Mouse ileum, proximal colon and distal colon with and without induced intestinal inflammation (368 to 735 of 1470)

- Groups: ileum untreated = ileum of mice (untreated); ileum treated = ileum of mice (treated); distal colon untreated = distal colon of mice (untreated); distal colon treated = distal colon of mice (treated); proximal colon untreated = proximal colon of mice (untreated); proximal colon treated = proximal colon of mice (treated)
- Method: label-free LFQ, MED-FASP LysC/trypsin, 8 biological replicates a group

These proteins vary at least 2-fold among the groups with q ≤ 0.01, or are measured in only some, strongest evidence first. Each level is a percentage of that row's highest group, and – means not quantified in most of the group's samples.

Gene	ileum untreated	ileum treated	distal colon untreated	distal colon treated	proximal colon untreated	proximal colon treated
Bcl2l14	37	42	100	87	80	73
Gbp1	100	42	14	18	13	–
Itgb2	59	63	23	91	22	100
Ass1	35	30	75	100	66	70
Coro1a	100	74	31	66	29	61
Flnc	21	21	71	100	35	55
Prom1	12	14	18	21	76	100
Sytl1	21	22	100	93	50	33
Clybl	36	34	95	68	100	66
Gk	73	100	55	97	12	15
Aldh2	25	28	100	87	48	45
Mme	95	100	6	–	–	–
Nlrc4	91	100	34	30	44	43
Sfxn5	–	12	100	100	39	30
Slc51a	65	100	5	–	8	6
Col6a4	79	100	11	23	45	29
Cyp4v2	82	100	–	14	17	–
Nt5c3a	31	37	100	93	66	73
Pld4	100	81	32	70	27	62
Plekhg6	72	100	32	–	25	20
Itih3	25	34	16	96	26	100
Tpd52l1	21	20	31	16	100	76
Ido1	25	12	2	33	4	100
Cog1	49	43	81	60	100	70
Ces1d	24	25	34	29	100	84
Gfpt1	46	38	100	96	97	85
Actg2	8	23	53	100	22	45
Trp53i11	24	27	100	99	54	60
Slc5a8	83	100	50	50	23	23
Ppif	25	18	73	46	100	75
Agr2	44	30	63	51	100	71
Gda	72	100	23	57	29	58
Tcaf2	41	39	100	77	89	81
Prxl2a	87	100	22	30	24	19
Cmpk1	42	40	100	65	91	73
Mgat5	43	35	70	57	100	79
H2-Aa	100	81	16	35	16	27
B4galnt2	43	43	24	17	100	65
Capn13	19	18	73	100	16	24
Tagln	23	24	79	100	52	56
Rnaset2b/Rnaset2a	30	40	36	100	35	75
Aspn	25	17	71	100	53	55
H2-DMa	94	100	14	34	13	28
Krt20	100	93	39	28	58	40
Gstm7	15	26	100	51	62	–
Trim31	87	100	42	61	30	43
Hibadh	36	33	100	94	78	69
Cd177	–	16	35	85	41	100
Ppp1r14a	32	26	75	100	69	83
Hspb1	30	20	77	100	44	61
Rac2	100	78	21	75	20	84
Aldh1a3	83	100	15	73	29	42
Myo5c	28	26	85	100	38	38
Tmt1a	36	28	100	73	81	47
Serpina3n	24	50	13	100	18	89
Carmil1	93	100	52	49	48	44
Tm9sf4	32	24	81	100	76	64
Ugt1a7	33	32	62	51	100	65
Aspg	19	20	20	18	100	36
Tmem87a	43	39	100	92	84	73
Tmco3	27	24	50	38	100	64
Myo7b	83	100	42	32	53	42
Apoe	49	52	29	97	33	100
Acp3	26	30	85	100	–	20
Ociad2	31	27	68	48	100	59
Vmp1	99	100	25	24	40	33
Slc13a2	95	100	34	38	24	32
Tinagl1	30	20	40	100	51	76
Arfip2	30	30	64	40	100	64
Ugp2	40	45	83	78	100	91
Dlat	42	45	100	96	81	79
Lrrc19	71	100	44	48	35	32
Epb41l3	91	100	45	39	52	41
Plin3	73	100	39	38	34	42
S100a8	6	–	–	48	–	100
Anxa8	–	–	100	98	14	63
Lgals3bp	59	61	29	100	48	95
St6galnac2	31	27	59	28	100	61
Ahnak2	31	33	80	100	53	65
Calb2	28	33	50	67	100	93
Nceh1	35	33	29	35	100	67
Gale	41	43	100	77	92	82
Gdpd1	89	100	46	49	49	39
Apcs	–	27	–	83	5	100
Gsta4	23	25	41	33	100	69
Ilvbl	88	100	46	42	56	51
H2-DMb1	100	70	12	19	13	21
Acaa1b	12	10	–	–	100	78
Arhgap45	90	98	27	100	32	93
Slc25a35	29	31	64	56	100	63
Suclg2	36	47	95	73	100	73
Fkbp10	35	29	38	81	27	100
Gxylt1	28	27	48	39	100	67
Sting1	51	29	21	100	15	73
Aldh1a1	57	63	29	23	100	47
Akr1c19	24	24	56	42	100	65
Abhd12	100	95	37	54	46	57
Slc26a6	75	100	12	–	–	–
Eps8l3	96	100	58	41	44	36
Sp100	100	82	36	80	28	45
Slc35c1	32	20	56	77	100	79
Aldh4a1	40	34	100	80	75	61
Niban2	46	44	100	94	82	87
Pdia5	36	35	69	47	100	72
Prss32	38	38	78	100	72	81
Insl5	–	–	89	100	6	14
Pdlim4	25	23	69	100	61	62
Nags	100	71	–	–	28	24
Galnt6	35	32	44	36	100	72
Xdh	92	100	31	66	29	72
Osbpl2	31	39	87	100	76	62
Slc25a40	21	–	63	93	100	69
Fn1	30	29	27	78	32	100
Myo1a	83	100	40	43	30	32
Aff1	9	–	50	100	43	63
Lap3	80	100	38	51	31	44
Cyba	58	47	20	100	22	58
Pgm1	40	49	69	66	100	72
Ttc38	40	43	100	79	95	72
Hexb	47	58	100	93	20	31
H2-Ab1	100	74	17	28	19	23
Postn	22	21	70	100	51	56
Ifitm3	52	41	27	100	30	84
Fam3b	36	35	28	46	100	76
Tppp3	36	31	100	72	76	54
Gls	92	100	49	42	50	43
Clca4b	100	85	24	30	12	20
Ddc	29	31	100	72	46	39
Grem1	–	16	–	92	–	100
Capn2	46	39	82	100	59	72
Yipf6	37	26	70	62	100	81
Ces2g	16	16	100	61	28	23
Gys1	37	33	87	100	92	86
Zbp1	25	26	12	94	13	100
Kiaa0513	38	33	78	97	74	100
Plaat3	27	19	30	40	100	57
Ifi47	97	100	17	64	35	76
Pycr1	56	57	40	20	100	52
Naaa	84	100	44	59	36	52
Slc35b2	32	19	53	64	100	80
Mov10	86	100	34	45	35	44
Tpmt	43	52	78	73	100	81
Ckmt1	25	26	99	100	42	36
Cat	90	100	35	37	52	50
Skap2	63	50	24	61	35	100
Hpx	26	40	21	93	26	100
Pbld2	70	100	44	25	62	29
Gpd2	100	92	47	48	55	49
Mpst	26	35	32	19	100	63
Cdhr5	96	100	46	37	49	40
Tom1	43	45	100	82	83	76
Slc7a7	100	42	23	24	22	22
Retsat	46	25	46	35	100	37
Mboat1	19	16	57	100	38	40
Cela1	22	10	100	73	9	11
Sppl2a	36	33	48	100	75	89
Npl	96	100	38	89	34	96
Pccb	41	42	100	72	96	70
Eps8l2	97	100	46	35	61	52
Soat1	46	16	79	100	99	62
Hrg	31	43	28	91	36	100
Arhgdib	78	81	30	97	28	100
Anxa4	100	99	55	46	59	48
Dym	38	33	68	49	100	64
Siglec1	27	24	47	100	35	68
Guk1	36	32	55	43	100	73
Itih5	19	17	55	100	25	35
Gsn	34	34	100	98	48	59
Orm1	16	40	10	62	17	100
Dgkq	100	100	36	35	49	46
Tcn2	100	81	36	51	38	45
Msr1	21	22	24	79	16	100
Bag3	33	42	75	100	70	86
Sptbn2	30	–	61	47	100	42
Duox2	100	74	21	53	35	67
Lypd8l	49	18	11	43	87	100
Gpr108	35	32	84	84	100	79
Rabac1	45	36	74	50	100	72
Clca4a	100	79	33	17	21	27
Ctsc	51	54	43	100	31	65
Naga	35	46	82	100	65	79
Nol3	33	32	68	100	52	84
Tubal3	100	100	33	35	39	41
Hmgcl	39	45	58	48	100	69
Scamp1	46	43	100	98	96	81
Hsd11b1	52	45	22	55	58	100
Mgst3	32	30	95	60	100	62
Pcca	41	44	100	83	84	72
Serpinh1	57	32	52	80	54	100
Cyb5a	89	100	44	44	54	51
Cog8	50	45	80	59	100	72
Arf4	41	40	70	69	100	84
St6gal1	31	37	100	99	84	75
Gna11	88	100	39	50	51	51
Ahnak	37	37	78	100	50	57
Hectd3	86	100	54	45	55	47
Ern2	37	34	59	37	100	62
Os9	84	100	35	35	53	48
Rab3d	45	43	100	79	88	94
Aadac	16	15	100	63	87	58
Rab32	41	45	64	100	35	67
Crot	86	100	43	36	42	49
Cpq	26	33	94	100	60	56
Gcg	44	24	77	69	100	99
Cnn1	31	22	100	97	40	58
Mfge8	86	100	31	69	35	49
Arfgef3	43	35	85	67	100	63
Cyp2c40	34	51	100	81	23	15
Abhd6	77	66	33	37	100	70
Mecr	30	35	100	90	60	49
Gstm5	39	47	100	97	86	79
Fsd1l	99	100	37	41	36	26
Apol10a	93	98	12	46	66	100
Pklr	91	100	47	42	48	42
Ybx2	25	19	100	93	32	20
Pgpep1	99	100	31	42	24	33
Itpk1	86	100	44	39	45	45
Plcg2	99	100	33	45	32	54
Bcar1	64	100	33	40	32	43
Cideb	100	79	28	45	40	40
Ephx2	65	100	35	34	60	38
Clrn3	100	95	24	31	30	37
Zdhhc13	34	30	56	100	68	77
Inpp5d	100	91	32	54	31	69
Adap1	100	96	38	43	55	46
Cers4	19	15	44	100	32	29
Fermt3	100	89	40	78	38	87
Cybb	78	59	30	100	30	91
Bsg	42	40	100	71	74	58
Slc37a1	26	31	71	58	100	52
Apoc3	100	20	–	11	–	13
Csrp1	33	31	67	100	43	48
Tmem165	61	36	82	66	100	69
Sp110	50	39	27	100	19	56
Mdp1	43	34	95	91	100	83
Noxa1	18	23	31	27	62	100
Gimap4	94	100	29	47	38	54
Cavin3	29	29	70	100	53	60
Vtn	28	19	14	100	19	97
Naglu	49	50	89	99	84	100
Ctsb	57	59	42	100	47	86
Parp14	84	100	27	61	28	63
Sfxn3	36	33	79	100	65	69
Cmas	44	43	100	91	92	76
Hpgd	49	74	32	20	100	43
Clu	52	59	29	100	29	91
Naip5	85	100	26	27	32	33
Nmi	84	100	41	65	46	62
Cfb	49	63	38	98	39	100
Sqle	100	40	33	29	30	23
Echdc3	26	27	100	85	89	63
Ncf1	68	49	23	100	22	94
Optn	59	100	32	27	34	39
Ica1	38	35	95	68	100	77
P4hb	98	100	53	46	65	61
Fam83b	94	100	61	43	70	46
Isg15	35	53	22	100	30	91
Cdk18	100	97	36	35	63	56
Muc2	44	35	72	74	100	97
H2-Eb1	91	100	18	38	25	39
Hnf4a	91	100	62	42	65	53
Igtp	86	76	19	77	18	100
Sema4g	30	28	100	50	39	34
Igha	100	71	35	27	35	22
Aif1	67	57	33	100	29	83
Snx7	77	100	37	31	69	67
Duoxa2	100	53	7	50	–	37
Crmp1	19	16	100	85	80	97
Lsp1	92	77	35	100	29	81
Endod1	48	33	78	95	100	79
Tmem63a	33	–	98	84	100	78
Coro2a	99	100	44	53	52	50
Plekha6	52	45	100	80	75	68
Smtn	28	25	83	100	45	53
Nlrx1	40	36	88	100	55	63
Ppt1	100	80	71	40	61	46
Plg	46	47	33	100	37	90
Flot2	37	31	76	100	53	65
B3gnt6	–	–	12	–	100	52
Aldoc	34	41	100	70	72	57
Serpind1	20	32	17	100	25	69
Prcp	39	35	100	91	77	59
Des	34	23	86	100	32	57
Tle3	100	100	56	41	59	42
Pm20d1	76	100	74	37	51	35
Kng1	32	38	28	87	34	100
Slc36a1	–	18	38	100	13	26
Lgmn	51	52	33	94	55	100
Lcp1	97	100	45	88	40	100
Clec10a	32	20	33	100	38	76
B4galt4	–	20	44	–	100	52
Smpd2	96	100	64	53	54	47
Cyp4f16	82	100	48	41	50	45
Clic6	46	55	100	87	29	32
Trim36	42	43	94	86	100	100
Dync1li2	48	45	100	99	76	80
Dnm1	69	100	27	46	38	47
Erap1	97	100	47	57	54	67
Ldb3	99	100	43	45	35	33
Cx3cl1	39	36	74	100	73	80
Pml	100	94	45	58	64	53
Plbd1	88	100	74	84	29	38
Pcolce	50	32	69	100	61	89
Spcs1	100	74	54	38	51	45
Fhl1	35	28	80	100	48	44
Trim16	38	45	93	100	73	71
Itga5	31	29	54	100	52	73
Ddhd2	74	100	28	35	47	51
Plekho2	56	58	34	100	37	81
Ush1c	80	100	50	46	51	48
Fth1	34	29	49	73	100	71
Lrrfip1	39	47	81	100	62	99
Cpe	28	39	100	100	71	82
Gsdmc3	16	15	65	100	22	23
Tfg	89	100	65	46	60	52
Slc39a11	37	37	61	82	100	83
Fuca1	44	56	65	77	90	100
Tinag	100	82	28	55	–	32
Gpc1	37	28	41	100	38	89
Samd9l	44	32	56	90	79	100
Pdp2	47	64	100	77	36	31
Apobr	37	39	24	100	27	72
Ksr1	79	100	–	31	28	27
Sar1b	100	100	47	45	55	49
Myo1g	100	72	35	84	31	79
Plp2	21	24	52	100	41	34
Ca9	34	34	95	51	100	90
Nipsnap2	42	44	100	90	99	78
Krt7	34	36	63	60	100	73
Fabp5	35	34	27	100	51	94
Cog4	50	54	77	69	100	80
C5	39	34	21	85	28	100
Tm9sf2	44	34	66	91	100	81
Mfsd6	45	42	91	81	100	81
Slc39a5	100	74	29	30	56	41
Mrs2	43	40	100	69	88	71
Serpinf2	38	41	32	99	40	100
Cgref1	52	35	45	19	100	61
Sult1d1	44	57	44	32	100	59
P4ha1	44	33	55	100	50	93
Tnks1bp1	46	42	100	99	95	97
B3GNT2	37	52	100	81	94	87
Acy1	72	100	67	57	49	41
Sorbs2	26	21	90	100	63	53
Igkv1-110	69	100	38	18	36	22
Abat	29	36	100	89	45	38
Ivd	43	49	90	77	100	73
Ca13	68	100	36	31	62	52
Hsd17b4	88	100	40	49	78	61
Rdh7	100	83	35	52	20	18
Gbp6	60	51	14	100	20	87
Ceacam20	77	100	42	43	32	41
Ankh	25	27	43	30	100	40
Sparc	41	33	41	67	42	100
Entpd5	40	38	49	42	100	51
Kit	38	35	40	35	100	46
Mcee	36	40	84	59	100	70
Tnc	100	70	35	75	37	98
Pdlim3	31	30	72	100	65	76
Retreg1	39	31	72	76	100	77
Golga3	48	47	100	88	86	84
Ncf2	42	45	32	100	33	83
Scyl1	48	51	68	78	100	91
Lpp	37	39	79	100	56	70
Lpcat4	100	68	26	53	79	98
Prrc1	48	51	75	69	100	79
Akr1c14	33	33	100	95	63	53
Golga5	50	46	70	58	100	79